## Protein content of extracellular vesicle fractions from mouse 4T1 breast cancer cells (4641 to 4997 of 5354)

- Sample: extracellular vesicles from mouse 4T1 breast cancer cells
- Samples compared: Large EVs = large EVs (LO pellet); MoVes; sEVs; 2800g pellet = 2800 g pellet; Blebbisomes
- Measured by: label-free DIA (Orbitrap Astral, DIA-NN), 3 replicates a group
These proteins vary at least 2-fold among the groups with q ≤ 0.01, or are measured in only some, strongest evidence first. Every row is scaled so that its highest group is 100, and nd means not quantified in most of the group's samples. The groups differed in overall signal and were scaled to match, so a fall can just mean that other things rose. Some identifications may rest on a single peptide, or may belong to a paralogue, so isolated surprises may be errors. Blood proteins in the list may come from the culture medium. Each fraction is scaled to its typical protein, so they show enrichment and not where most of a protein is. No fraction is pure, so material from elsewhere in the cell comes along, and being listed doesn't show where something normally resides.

gene	protein_id	description	Large EVs	MoVes	sEVs	2800g pellet	Blebbisomes
Trappc9	Q3U0M1	Trafficking protein particle complex subunit 9	100	33	68	65	57
Mfsd1	Q9DC37	Lysosomal dipeptide transporter MFSD1	42	62	83	92	100
Nol10	Q5RJG1	Nucleolar protein 10	48	nd	100	26	nd
Cog1	Q9Z160	Conserved oligomeric Golgi complex subunit 1	100	nd	89	84	46
Agap3	Q8VHH5	Arf-GAP with GTPase, ANK repeat and PH domain-containing protein 3	100	35	74	62	74
Ltbp2	O08999	Latent-transforming growth factor beta-binding protein 2	37	63	37	100	34
Cnot3	Q8K0V4	CCR4-NOT transcription complex subunit 3	100	nd	37	74	52
Rrp9	Q91WM3	U3 small nucleolar RNA-interacting protein 2	42	nd	100	43	44
Mettl13	Q91YR5	eEF1A lysine and N-terminal methyltransferase	100	nd	65	44	57
Stx12	Q9ER00	Syntaxin-12	47	70	100	55	70
Kdm1b	Q8CIG3	Lysine-specific histone demethylase 1B	56	nd	100	30	nd
Kif1b	Q60575	Kinesin-like protein KIF1B	67	nd	100	53	21
Acp3	Q8CE08	Prostatic acid phosphatase	48	85	84	100	46
Brk1	Q91VR8	Protein BRICK1	73	67	100	67	39
Mavs	Q8VCF0	Mitochondrial antiviral-signaling protein	68	nd	22	100	53
Pick1	Q62083	PRKCA-binding protein	66	100	71	27	66
Pgm5	Q8BZF8	Phosphoglucomutase-like protein 5	100	nd	nd	54	28
Uba5	Q8VE47	Ubiquitin-like modifier-activating enzyme 5	100	nd	77	47	33
Ddx56	Q9D0R4	Probable ATP-dependent RNA helicase DDX56	72	nd	100	37	98
Ninj1	O70131	Ninjurin-1	20	nd	100	nd	nd
Vps51	Q3UVL4	Vacuolar protein sorting-associated protein 51 homolog	61	100	45	37	43
Tagln3	Q9R1Q8	Transgelin-3	38	100	19	30	28
Csrp2	P97314	Cysteine and glycine-rich protein 2	100	nd	36	48	81
Gpatch8	A2A6A1	G patch domain-containing protein 8	33	nd	100	32	nd
Nckipsd	Q9ESJ4	NCK-interacting protein with SH3 domain	76	36	66	44	100
Kdm1a	Q6ZQ88	Lysine-specific histone demethylase 1A	94	46	100	86	44
Tti2	Q8BGV4	TELO2-interacting protein 2	48	nd	100	79	41
Ttc27	Q8CD92	Tetratricopeptide repeat protein 27	100	39	93	45	80
Camsap3	Q80VC9	Calmodulin-regulated spectrin-associated protein 3	89	nd	38	100	52
Cnnm3	Q32NY4	Metal transporter CNNM3	63	45	100	42	45
Plek2	Q9WV52	Pleckstrin-2	34	35	100	nd	38
Pithd1	Q8BWR2	PITH domain-containing protein 1	47	100	36	49	44
Rnf170	Q8CBG9	E3 ubiquitin-protein ligase RNF170	44	73	nd	100	48
Tubgcp6	G5E8P0	Gamma-tubulin complex component 6	38	nd	100	31	35
Rnf141	Q99MB7	RING finger protein 141	26	nd	100	nd	nd
Cacul1	Q8R0X2	CDK2-associated and cullin domain-containing protein 1	47	nd	37	nd	100
Slc4a2	P13808	Anion exchange protein 2	36	100	43	56	80
Gjb4	Q02738	Gap junction beta-4 protein	26	46	100	nd	80
Pnpla2	Q8BJ56	Patatin-like phospholipase domain-containing protein 2	60	nd	42	nd	100
Tmem208	Q9CR96	Transmembrane protein 208	40	59	nd	81	100
P3h3	Q8CG70	Prolyl 3-hydroxylase 3	52	70	100	22	nd
Hnrnpf	Q9Z2X1	Heterogeneous nuclear ribonucleoprotein F	99	100	77	63	45
Tafazzin	Q91WF0	Tafazzin	nd	36	nd	26	100
Ica1	P97411	Islet cell autoantigen 1	100	28	62	55	95
Nedd1	P33215	Protein NEDD1	42	nd	100	44	30
Dennd3	A2RT67	DENN domain-containing protein 3	100	nd	65	43	37
Brd7	O88665	Bromodomain-containing protein 7	26	nd	100	nd	nd
Adar	Q99MU3	Double-stranded RNA-specific adenosine deaminase	41	nd	49	100	76
Trim65	Q8BFW4	E3 ubiquitin-protein ligase TRIM65	100	nd	45	44	29
Appl1	Q8K3H0	DCC-interacting protein 13-alpha	100	39	66	72	80
Dop1a	Q8BL99	Protein DOP1A	77	nd	50	100	65
Arhgap26	Q6ZQ82	Rho GTPase-activating protein 26	51	100	26	46	51
Gab1	Q9QYY0	GRB2-associated-binding protein 1	nd	nd	100	20	nd
Col10a1	Q05306	Collagen alpha-1(X) chain	25	100	nd	nd	36
Chrac1	Q9JKP8	Chromatin accessibility complex protein 1	66	nd	100	31	40
Elmo2	Q8BHL5	Engulfment and cell motility protein 2	61	41	81	42	100
Hira	Q61666	Protein HIRA	29	nd	100	33	nd
P2ry2	P35383	P2Y purinoceptor 2	30	nd	100	39	nd
Porcn	Q9JJJ7	Protein-serine O-palmitoleoyltransferase porcupine	31	72	nd	100	78
Cul2	Q9D4H8	Cullin-2	100	29	89	74	61
Atp6v1c1	Q9Z1G3	V-type proton ATPase subunit C 1	71	47	42	75	100
Polr3b	P59470	DNA-directed RNA polymerase III subunit RPC2	23	nd	100	22	nd
Tmem59	Q9QY73	Transmembrane protein 59	33	48	100	34	60
Ppfia2	Q8BSS9	Liprin-alpha-2	74	nd	65	26	100
Polr2l	P62876	DNA-directed RNA polymerases I, II, and III subunit RPABC5	46	nd	100	28	30
Toe1	Q9D2E2	Target of EGR1 protein 1	86	nd	100	39	55
Wdr62	Q3U3T8	WD repeat-containing protein 62	28	nd	95	nd	100
Spart	Q8R1X6	Spartin	55	56	100	34	71
C2cd5	Q7TPS5	C2 domain-containing protein 5	100	26	87	59	64
Clec16a	Q80U30	Protein CLEC16A	97	nd	55	100	26
Ahctf1	Q8CJF7	Protein ELYS	43	nd	100	23	52
Slc5a6	Q5U4D8	Sodium-dependent multivitamin transporter	54	100	62	47	51
Apbb2	Q9DBR4	Amyloid beta precursor protein binding family B member 2	45	50	100	32	76
Ncapg2	Q6DFV1	Condensin-2 complex subunit G2	77	nd	96	33	100
Usp40	Q8BWR4	Ubiquitin carboxyl-terminal hydrolase 40	100	nd	35	52	84
Mapk9	Q9WTU6	Mitogen-activated protein kinase 9	100	30	79	74	67
Cd5	P13379	T-cell surface glycoprotein CD5	86	98	71	100	27
Ddx51	Q6P9R1	ATP-dependent RNA helicase DDX51	33	nd	75	36	100
Mre11	Q61216	Double-strand break repair protein MRE11	80	nd	100	56	46
Tmem268	Q8R239	Transmembrane protein 268	27	nd	nd	68	100
Tec	P24604	Tyrosine-protein kinase Tec	29	nd	100	nd	nd
Mtm1	Q9Z2C5	Myotubularin	100	nd	44	63	38
Znf800	Q0VEE6	Zinc finger protein 800	27	nd	100	26	nd
Fhip1b	Q3U2I3	FHF complex subunit HOOK-interacting protein 1B	100	nd	31	40	55
Strbp	Q91WM1	Spermatid perinuclear RNA-binding protein	100	nd	69	83	44
Med20	Q9R0X0	Mediator of RNA polymerase II transcription subunit 20	57	nd	100	54	21
Trappc12	Q8K2L8	Trafficking protein particle complex subunit 12	79	22	48	100	56
Ahcyl2	Q68FL4	Putative adenosylhomocysteinase 3	75	24	100	50	51
Rab20	P35295	Ras-related protein Rab-20	34	nd	100	nd	29
Chkb	O55229	Choline/ethanolamine kinase	100	35	57	81	56
Rab4a	P56371	Ras-related protein Rab-4A	100	nd	66	86	46
Magi3	Q9EQJ9	Membrane-associated guanylate kinase, WW and PDZ domain-containing protein 3	57	100	39	30	85
Lsm14b	Q8CGC4	Protein LSM14 homolog B	100	nd	67	27	75
Dus3l	Q91XI1	tRNA-dihydrouridine(47) synthase [NAD(P)(+)]-like	62	nd	100	30	nd
Plin2	P43883	Perilipin-2	39	nd	47	100	47
Ghdc	Q99J23	GH3 domain-containing protein	44	nd	nd	100	25
Mri1	Q9CQT1	Methylthioribose-1-phosphate isomerase	100	59	65	54	36
Trim72	Q1XH17	Tripartite motif-containing protein 72	32	100	22	24	nd
Wasl	Q91YD9	Actin nucleation-promoting factor WASL	68	46	100	43	56
Phpt1	Q9DAK9	14 kDa phosphohistidine phosphatase	87	33	100	41	36
Ntan1	Q64311	Protein N-terminal asparagine amidohydrolase	100	31	58	46	41
Mob4	Q6PEB6	MOB-like protein phocein	100	32	62	70	55
Iqsec1	Q8R0S2	IQ motif and SEC7 domain-containing protein 1	86	34	63	38	100
Pfdn5	Q9WU28	Prefoldin subunit 5	84	41	50	100	69
Nfkb1	P25799	Nuclear factor NF-kappa-B p105 subunit	100	35	53	42	75
Usp24	B1AY13	Ubiquitin carboxyl-terminal hydrolase 24	100	39	84	87	56
Cebpzos	Q8BTE5	Protein CEBPZOS	nd	100	nd	21	57
Prkag2	Q91WG5	5'-AMP-activated protein kinase subunit gamma-2	98	67	100	42	67
Adgrg1	Q8K209	Adhesion G-protein coupled receptor G1	27	nd	100	63	nd
Irf6	P97431	Interferon regulatory factor 6	74	nd	42	41	100
Rps6ka1	P18653	Ribosomal protein S6 kinase alpha-1	100	21	89	35	61
Bola2	Q8BGS2	BolA-like protein 2	100	nd	86	28	88
Wdr55	Q9CX97	WD repeat-containing protein 55	36	nd	97	100	47
Tgtp2	Q3T9E4	T-cell-specific guanine nucleotide triphosphate-binding protein 2	100	nd	51	31	nd
Chmp1b1	Q99LU0	Charged multivesicular body protein 1B1	38	nd	100	nd	nd
Itsn2	Q9Z0R6	Intersectin-2	100	38	64	50	64
Isg20	Q9JL16	Interferon-stimulated gene 20 kDa protein	100	nd	89	63	49
Rpe	Q8VEE0	Ribulose-phosphate 3-epimerase	53	100	nd	56	27
Utp6	Q8VCY6	U3 small nucleolar RNA-associated protein 6 homolog	32	nd	100	66	75
Htatip2	Q9Z2G9	Protein HTATIP2	53	100	46	58	88
Gatad2a	Q8CHY6	Transcriptional repressor p66 alpha	41	nd	100	43	27
Spout1	Q3UHX9	28S rRNA (uridine-N(3))-methyltransferase	79	nd	100	32	nd
Pld1	Q9Z280	Phospholipase D1	67	62	60	44	100
Ppp2r5b	Q6PD28	Serine/threonine-protein phosphatase 2A 56 kDa regulatory subunit beta isoform	100	nd	70	33	88
Tprg1l	Q9DBS2	Tumor protein p63-regulated gene 1-like protein	55	30	36	74	100
Prrc2c	Q3TLH4	Protein PRRC2C	75	nd	43	100	47
Rhbdd2	Q8VEK2	Rhomboid domain-containing protein 2	30	nd	nd	41	100
Golga1	Q9CW79	Golgin subfamily A member 1	100	nd	90	23	nd
Shroom4	Q1W617	Protein Shroom4	100	nd	25	nd	85
Ppp1r12c	Q3UMT1	Protein phosphatase 1 regulatory subunit 12C	74	81	34	100	81
Hus1	Q8BQY8	Checkpoint protein HUS1	59	nd	100	33	nd
Pelo	Q80X73	Protein pelota homolog	91	nd	100	36	78
Gemin6	Q9CX53	Gem-associated protein 6	48	nd	100	31	24
Padi1	Q9Z185	Protein-arginine deiminase type-1	100	83	38	100	98
Atp13a3	Q5XF89	Polyamine-transporting ATPase 13A3	59	50	47	100	74
Ddhd2	Q80Y98	Triacylglycerol hydrolase DDHD2	75	39	47	100	82
Srsf9	Q9D0B0	Serine/arginine-rich splicing factor 9	77	nd	100	59	46
Synrg	Q5SV85	Synergin gamma	100	nd	23	64	93
Kif3a	P28741	Kinesin-like protein KIF3A	100	nd	69	54	47
Tprn	A2AI08	Taperin	85	nd	24	nd	100
Park7	Q99LX0	Parkinson disease protein 7 homolog	100	66	45	80	96
Cct6b	Q61390	T-complex protein 1 subunit zeta-2	34	nd	32	100	nd
Ehbp1	Q69ZW3	EH domain-binding protein 1	44	50	100	27	53
Mtmr10	Q7TPM9	Myotubularin-related protein 10	90	43	74	43	100
Ankmy2	Q3TPE9	Ankyrin repeat and MYND domain-containing protein 2	100	nd	44	35	93
Atxn1l	P0C7T6	Ataxin-1-like	88	nd	100	32	nd
Mtg1	Q8R2R6	Mitochondrial ribosome-associated GTPase 1	34	100	38	69	63
Eif2d	Q61211	Eukaryotic translation initiation factor 2D	98	32	100	67	82
Atrx	Q61687	Transcriptional regulator ATRX	44	26	100	23	42
Tmem176a	Q9DCS1	Transmembrane protein 176A	51	44	100	65	54
Akt1s1	Q9D1F4	Proline-rich AKT1 substrate 1	43	nd	60	28	100
Snrpf	P62307	Small nuclear ribonucleoprotein F	97	47	85	100	50
Kif1c	O35071	Kinesin-like protein KIF1C	98	33	83	49	100
Cdc42bpg	Q80UW5	Serine/threonine-protein kinase MRCK gamma	96	58	100	42	67
Hspa4l	P48722	Heat shock 70 kDa protein 4L	73	69	100	49	99
Ascc1	Q9D8Z1	Activating signal cointegrator 1 complex subunit 1	100	nd	78	33	57
Coq2	Q66JT7	4-hydroxybenzoate polyprenyltransferase, mitochondrial	21	91	nd	36	100
Impact	O55091	Protein IMPACT	100	nd	37	25	nd
Slc19a1	P41438	Reduced folate transporter	30	100	96	31	40
Clint1	Q99KN9	Clathrin interactor 1	100	61	44	65	82
Pggt1b	Q8BUY9	Geranylgeranyl transferase type-1 subunit beta	100	25	90	50	54
Hycc1	Q6P9N1	Hyccin	82	84	100	31	55
Smn1	P97801	Survival motor neuron protein	35	nd	100	38	nd
Srpk1	O70551	SRSF protein kinase 1	100	nd	60	49	93
Chaf1b	Q9D0N7	Chromatin assembly factor 1 subunit B	39	nd	100	nd	51
Sh3bp1	P55194	SH3 domain-binding protein 1	100	39	58	50	61
Clns1a	Q61189	Methylosome subunit pICln	73	37	68	73	100
Slc26a11	Q80ZD3	Sodium-independent sulfate anion transporter	38	100	nd	92	46
Calcoco1	Q8CGU1	Calcium-binding and coiled-coil domain-containing protein 1	100	86	46	82	40
Rbm8a	Q9CWZ3	RNA-binding protein 8A	74	26	47	57	100
Q8R092	Q8R092	Protein C1orf43 homolog	90	nd	39	100	54
Mon2	Q80TL7	Protein MON2 homolog	100	40	80	48	86
Cd99l2	Q8BIF0	CD99 antigen-like protein 2	48	23	100	66	28
Dennd1b	Q3U1T9	DENN domain-containing protein 1B	38	25	100	22	nd
Wdr44	Q6NVE8	WD repeat-containing protein 44	100	34	83	48	71
Alg14	Q9D081	UDP-N-acetylglucosamine transferase subunit ALG14	41	86	nd	100	94
Tab2	Q99K90	TGF-beta-activated kinase 1 and MAP3K7-binding protein 2	29	nd	100	nd	nd
Sike1	Q9CPR7	Suppressor of IKBKE 1	78	nd	38	100	46
Cdca3	Q99M54	Cell division cycle-associated protein 3	25	38	100	nd	27
Lrrk1	Q3UHC2	Leucine-rich repeat serine/threonine-protein kinase 1	100	59	98	32	54
Ano1	Q8BHY3	Anoctamin-1	75	66	42	99	100
Ppp2r5c	Q60996	Serine/threonine-protein phosphatase 2A 56 kDa regulatory subunit gamma isoform	82	30	54	66	100
Uap1	Q91YN5	UDP-N-acetylhexosamine pyrophosphorylase	76	48	90	46	100
Taf5l	Q91WQ5	TAF5-like RNA polymerase II p300/CBP-associated factor-associated factor 65 kDa subunit 5L	34	65	100	42	48
Pxk	Q8BX57	PX domain-containing protein kinase-like protein	80	39	100	41	60
Ankib1	Q6ZPS6	Ankyrin repeat and IBR domain-containing protein 1	38	37	100	22	43
Med30	Q9CQI9	Mediator of RNA polymerase II transcription subunit 30	33	nd	100	51	32
Tbce	Q8CIV8	Tubulin-specific chaperone E	100	nd	55	34	44
Dctpp1	Q9QY93	dCTP pyrophosphatase 1	90	67	32	100	40
Zdhhc13	Q9CWU2	Palmitoyltransferase ZDHHC13	58	45	93	100	85
Vps50	Q8CI71	Syndetin	74	nd	36	100	57
Nudt13	Q8JZU0	NAD(P)H pyrophosphatase NUDT13, mitochondrial	20	100	nd	74	54
Nol6	Q8R5K4	Nucleolar protein 6	36	nd	100	43	47
Rgs3	Q9DC04	Regulator of G-protein signaling 3	50	100	66	31	42
Hnrnpl	Q8R081	Heterogeneous nuclear ribonucleoprotein L	100	44	94	57	51
Bcl2l15	Q08ED0	Bcl-2-like protein 15	100	nd	26	nd	nd
Ipo13	Q8K0C1	Importin-13	100	33	95	71	74
Pcid2	Q8BFV2	PCI domain-containing protein 2	76	nd	100	43	47
Zzef1	Q5SSH7	Zinc finger ZZ-type and EF-hand domain-containing protein 1	41	52	100	41	37
Atp1a4	Q9WV27	Sodium/potassium-transporting ATPase subunit alpha-4	53	77	38	100	24
Gabarap	Q9DCD6	Gamma-aminobutyric acid receptor-associated protein	25	65	100	27	55
Pex10	B1AUE5	Peroxisome biogenesis factor 10	48	nd	nd	100	92
Denr	Q9CQJ6	Density-regulated protein	89	44	59	100	58
Gucy1b1	O54865	Guanylate cyclase soluble subunit beta-1	nd	nd	100	28	nd
Eif2b2	Q99LD9	Translation initiation factor eIF2B subunit beta	100	nd	52	88	43
Map3k6	Q9WTR2	Mitogen-activated protein kinase kinase kinase 6	100	nd	84	24	nd
Sos1	Q62245	Son of sevenless homolog 1	100	40	83	49	78
Lamtor3	O88653	Ragulator complex protein LAMTOR3	53	32	56	100	46
Gbp7	Q91Z40	Guanylate-binding protein 7	40	nd	27	100	nd
Uxt	Q9WTZ0	Protein UXT	100	nd	57	99	41
Trmt2a	Q8BNV1	tRNA (uracil-5-)-methyltransferase homolog A	45	100	31	24	29
Ltn1	Q6A009	E3 ubiquitin-protein ligase listerin	86	44	60	40	100
Gabpa	Q00422	GA-binding protein alpha chain	100	nd	57	44	34
Rpa2	Q62193	Replication protein A 32 kDa subunit	52	nd	100	41	40
Gtf3c2	Q8BL74	General transcription factor 3C polypeptide 2	39	nd	100	31	68
Pfn3	Q9DAD6	Profilin-3	30	100	71	26	nd
Mkln1	O89050	Muskelin	38	nd	100	39	69
Gnpda2	Q9CRC9	Glucosamine-6-phosphate deaminase 2	94	85	44	100	36
Trappc1	Q5NCF2	Trafficking protein particle complex subunit 1	100	nd	48	84	93
Crlf3	Q9Z2L7	Cytokine receptor-like factor 3	100	51	61	40	92
Suds3	Q8BR65	Sin3 histone deacetylase corepressor complex component SDS3	28	nd	100	27	nd
Cdc27	A2A6Q5	Cell division cycle protein 27 homolog	44	48	100	50	49
Dyrk1a	Q61214	Dual specificity tyrosine-phosphorylation-regulated kinase 1A	100	nd	84	42	53
Cnot6l	Q8VEG6	CCR4-NOT transcription complex subunit 6-like	100	nd	62	61	38
Q8WUR0	Q8WUR0	Protein C19orf12 homolog	35	nd	nd	100	38
Noc2l	Q9WV70	Nucleolar complex protein 2 homolog	35	nd	100	47	42
Arid2	E9Q7E2	AT-rich interactive domain-containing protein 2	46	nd	100	28	nd
Tsc1	Q9EP53	Hamartin	100	nd	33	37	79
Ciapin1	Q8WTY4	Anamorsin	97	100	45	77	83
Med27	Q9DB40	Mediator of RNA polymerase II transcription subunit 27	42	nd	100	90	nd
Pals1	Q9JLB2	Protein PALS1	100	32	56	63	47
Tmem184b	Q8BG09	Transmembrane protein 184B	39	100	42	48	94
Kifc1	Q9QWT9	Kinesin-like protein KIFC1	87	nd	100	nd	37
Q9CYI0	Q9CYI0	Protein Njmu-R1	100	nd	55	67	40
Aurkaip1	Q9DCJ7	Small ribosomal subunit protein mS38	43	nd	nd	100	nd
Gyg1	Q9R062	Glycogenin-1	100	43	73	74	96
Slc27a1	Q60714	Long-chain fatty acid transport protein 1	65	nd	40	78	100
Wdr3	Q8BHB4	WD repeat-containing protein 3	42	nd	100	35	42
Klhdc8a	Q91XA8	Kelch domain-containing protein 8A	100	40	83	86	85
Rnf7	Q9WTZ1	RING-box protein 2	52	nd	54	100	28
Abtb3	Q6GQW0	Ankyrin repeat- and BTB/POZ domain-containing protein 3	100	nd	78	54	33
Wwox	Q91WL8	WW domain-containing oxidoreductase	49	nd	31	100	42
Map2	P20357	Microtubule-associated protein 2	71	100	27	100	68
Ifi211	P0DOV1	Interferon-activable protein 211	100	nd	35	42	33
Spin1	Q61142	Spindlin-1	100	nd	45	37	35
Napg	Q9CWZ7	Gamma-soluble NSF attachment protein	64	55	100	42	79
Nsun6	Q7TS68	tRNA (cytosine(72)-C(5))-methyltransferase NSUN6	68	nd	100	nd	29
Pclaf	Q9CQX4	PCNA-associated factor	nd	100	32	nd	50
Csad	Q9DBE0	Cysteine sulfinic acid decarboxylase	87	39	100	53	27
Osbpl11	Q8CI95	Oxysterol-binding protein-related protein 11	100	42	47	60	80
Ccnb2	P30276	G2/mitotic-specific cyclin-B2	32	66	81	34	100
Klhl22	Q99JN2	Kelch-like protein 22	100	41	59	35	82
Ppp4r1	Q8K2V1	Serine/threonine-protein phosphatase 4 regulatory subunit 1	100	nd	58	43	60
Eefsec	Q9JHW4	Selenocysteine-specific elongation factor	100	nd	59	46	46
Smarcc2	Q6PDG5	SWI/SNF complex subunit SMARCC2	35	100	40	31	28
Zcchc8	Q9CYA6	Zinc finger CCHC domain-containing protein 8	100	nd	61	70	40
Gtf2i	Q9ESZ8	General transcription factor II-I	100	33	83	74	66
Septin5	Q9Z2Q6	Septin-5	100	nd	36	98	51
Ssh3	Q8K330	Protein phosphatase Slingshot homolog 3	59	100	36	nd	61
Ppih	Q9D868	Peptidyl-prolyl cis-trans isomerase H	100	40	98	42	57
Lactb2	Q99KR3	Endoribonuclease LACTB2	100	93	46	92	73
Ptgr2	Q8VDQ1	Prostaglandin reductase 2	100	71	76	69	33
Setdb1	O88974	Histone-lysine N-methyltransferase SETDB1	74	nd	100	24	73
Wdr20	Q9D5R2	WD repeat-containing protein 20	70	62	100	42	42
Ndc80	Q9D0F1	Kinetochore protein NDC80 homolog	50	37	52	nd	100
Cmtr1	Q9DBC3	Cap-specific mRNA (nucleoside-2'-O-)-methyltransferase 1	74	nd	100	37	43
Golga2	Q921M4	Golgin subfamily A member 2	100	nd	24	53	48
Dnaja4	Q9JMC3	DnaJ homolog subfamily A member 4	84	38	84	100	43
Wdr12	Q9JJA4	Ribosome biogenesis protein WDR12	80	42	100	75	56
Sarnp	Q9D1J3	SAP domain-containing ribonucleoprotein	98	nd	48	100	62
Nf2	P46662	Merlin	96	45	100	44	71
Mtmr11	Q3V1L6	Myotubularin-related protein 11	100	nd	32	nd	nd
Ankrd22	Q9D3J5	Ankyrin repeat domain-containing protein 22	33	nd	nd	100	nd
Hnrnpa0	Q9CX86	Heterogeneous nuclear ribonucleoprotein A0	47	nd	80	nd	100
Exosc1	Q9DAA6	Exosome complex component CSL4	93	nd	100	56	31
Tnfaip1	O70479	BTB/POZ domain-containing adapter for CUL3-mediated RhoA degradation protein 2	44	38	100	nd	42
Mtmr12	Q80TA6	Myotubularin-related protein 12	100	46	41	50	52
Anapc10	Q8K2H6	Anaphase-promoting complex subunit 10	55	nd	100	38	32
Ulk3	Q3U3Q1	Serine/threonine-protein kinase ULK3	27	68	100	27	28
Lurap1l	Q8K2P1	Leucine rich adaptor protein 1-like	32	nd	100	61	nd
Prkab1	Q9R078	5'-AMP-activated protein kinase subunit beta-1	68	49	100	24	52
Stat3	P42227	Signal transducer and activator of transcription 3	100	43	94	40	88
Atg2b	Q80XK6	Autophagy-related protein 2 homolog B	100	nd	56	46	68
Haus5	Q9D786	HAUS augmin-like complex subunit 5	100	nd	59	68	34
Retsat	Q64FW2	All-trans-retinol 13,14-reductase	27	nd	nd	49	100
Pop4	Q9CR08	Ribonuclease P protein subunit p29	58	nd	100	53	35
Srek1	Q8BZX4	Splicing regulatory glutamine/lysine-rich protein 1	55	nd	100	50	31
Ube2t	Q9CQ37	Ubiquitin-conjugating enzyme E2 T	39	36	62	nd	100
Amotl1	Q9D4H4	Angiomotin-like protein 1	100	nd	81	34	47
Micall1	Q8BGT6	MICAL-like protein 1	79	47	100	35	64
Ccnb1	P24860	G2/mitotic-specific cyclin-B1	30	nd	100	nd	63
Chd2	E9PZM4	Chromodomain-helicase-DNA-binding protein 2	31	nd	100	39	65
Pnn	O35691	Pinin	47	nd	100	88	40
Ttc5	Q99LG4	Tetratricopeptide repeat protein 5	83	100	49	35	55
Clcn7	O70496	H(+)/Cl(-) exchange transporter 7	37	nd	100	30	50
Gtf3c4	Q8BMQ2	General transcription factor 3C polypeptide 4	45	nd	100	29	55
B3gnt7	Q8K0J2	UDP-GlcNAc:betaGal beta-1,3-N-acetylglucosaminyltransferase 7	29	82	100	58	nd
Iqcb1	Q8BP00	IQ calmodulin-binding motif-containing protein 1	100	nd	43	34	64
Rrm2b	Q6PEE3	Ribonucleoside-diphosphate reductase subunit M2 B	77	nd	38	58	100
Plpp6	Q9D4F2	Polyisoprenoid diphosphate/phosphate phosphohydrolase PLPP6	39	nd	nd	100	62
Cdk4	P30285	Cyclin-dependent kinase 4	98	nd	100	45	95
Znf330	Q922H9	Zinc finger protein 330	100	nd	96	61	42
Myl9	Q9CQ19	Myosin regulatory light polypeptide 9	nd	nd	28	nd	100
Grb7	Q03160	Growth factor receptor-bound protein 7	100	nd	96	30	74
Lypd3	Q91YK8	Ly6/PLAUR domain-containing protein 3	38	59	100	73	nd
Lxn	P70202	Latexin	48	100	48	nd	38
Q9D7E4	Q9D7E4	UPF0449 protein C19orf25 homolog	100	nd	37	45	nd
Armh3	Q6PD19	Armadillo-like helical domain-containing protein 3	100	nd	38	80	55
Slc52a2	Q9D8F3	Solute carrier family 52, riboflavin transporter, member 2	30	44	100	42	nd
Smad5	P97454	Mothers against decapentaplegic homolog 5	35	nd	100	nd	46
Cyth1	Q9QX11	Cytohesin-1	32	31	71	nd	100
Nbeal2	Q6ZQA0	Neurobeachin-like protein 2	100	43	97	48	81
Dcbld1	Q9D4J3	Discoidin, CUB and LCCL domain-containing protein 1	25	100	93	39	nd
Ebna1bp2	Q9D903	Probable rRNA-processing protein EBP2	34	nd	79	69	100
Gan	Q8CA72	Gigaxonin	86	37	59	100	39
Ldlrap1	Q8C142	Low density lipoprotein receptor adapter protein 1	100	36	90	33	62
Tmem242	Q8VCR3	Transmembrane protein 242	nd	nd	nd	32	100
Nol11	Q8BJW5	Nucleolar protein 11	45	nd	100	61	50
Ftsj1	Q8CBC7	tRNA (cytidine(32)/guanosine(34)-2'-O)-methyltransferase	51	nd	100	41	88
Nipbl	Q6KCD5	Nipped-B-like protein	45	nd	100	40	45
Ccar1	Q8CH18	Cell division cycle and apoptosis regulator protein 1	66	nd	100	48	45
Ttc9	Q3V038	Tetratricopeptide repeat protein 9A	33	nd	49	nd	100
Gnl3	Q8CI11	Guanine nucleotide-binding protein-like 3	49	nd	100	38	49
Rnf14	Q9JI90	E3 ubiquitin-protein ligase RNF14	100	nd	63	32	57
Ttl	P38585	Tubulin--tyrosine ligase	100	nd	77	48	45
Kifbp	Q6ZPU9	KIF-binding protein	100	58	77	43	66
Larp7	Q05CL8	La-related protein 7	100	nd	85	56	39
Nat10	Q8K224	RNA cytidine acetyltransferase	100	nd	92	50	58
Tuft1	O08970	Tuftelin	45	100	nd	28	56
Pou2f1	P25425	POU domain, class 2, transcription factor 1	100	nd	100	56	38
Eef1akmt1	Q9CY45	EEF1A lysine methyltransferase 1	100	45	72	58	30
Oxr1	Q4KMM3	Oxidation resistance protein 1	57	nd	34	61	100
Tfip11	Q9ERA6	Tuftelin-interacting protein 11	47	nd	90	31	100
Tex30	Q3TUU5	Testis-expressed protein 30	51	46	60	nd	100
Mrto4	Q9D0I8	mRNA turnover protein 4 homolog	50	nd	100	91	56
Tgfb2	P27090	Transforming growth factor beta-2 proprotein	28	nd	35	49	100
Ddb2	Q99J79	DNA damage-binding protein 2	42	nd	100	62	nd
Haus7	Q8BKT8	HAUS augmin-like complex subunit 7	81	nd	58	34	100
Rpap3	Q9D706	RNA polymerase II-associated protein 3	100	35	52	70	57
Nob1	Q8BW10	RNA-binding protein NOB1	91	nd	60	49	100
Icam1	P13597	Intercellular adhesion molecule 1	57	100	51	55	37
Celf1	P28659	CUGBP Elav-like family member 1	68	53	100	35	40
Rbm26	Q6NZN0	RNA-binding protein 26	100	nd	49	68	36
Eeig2	Q8BQS4	EEIG family member 2	54	nd	100	33	32
Arfgef2	A2A5R2	Brefeldin A-inhibited guanine nucleotide-exchange protein 2	93	37	64	59	100
Rsl1d1	Q8BVY0	Ribosomal L1 domain-containing protein 1	61	nd	100	68	49
Dhx57	Q6P5D3	Putative ATP-dependent RNA helicase DHX57	100	nd	52	34	40
Lmnb2	P21619	Lamin-B2	100	69	40	83	56
Nle1	Q8VEJ4	Notchless protein homolog 1	68	42	100	53	57
Ano9	P86044	Anoctamin-9	40	100	33	75	nd
Wdfy3	Q6VNB8	WD repeat and FYVE domain-containing protein 3	70	nd	57	39	100
Slc26a2	Q62273	Sulfate transporter	70	100	80	75	36
Eif4g3	Q80XI3	Eukaryotic translation initiation factor 4 gamma 3	100	nd	57	39	51
Tbc1d22a	Q8R5A6	TBC1 domain family member 22A	89	nd	86	31	100
Rel	P15307	Proto-oncogene c-Rel	100	60	62	38	54
Ubxn7	Q6P5G6	UBX domain-containing protein 7	79	nd	60	100	40
Dhx32	Q8BZS9	Putative pre-mRNA-splicing factor ATP-dependent RNA helicase DHX32	100	nd	70	39	96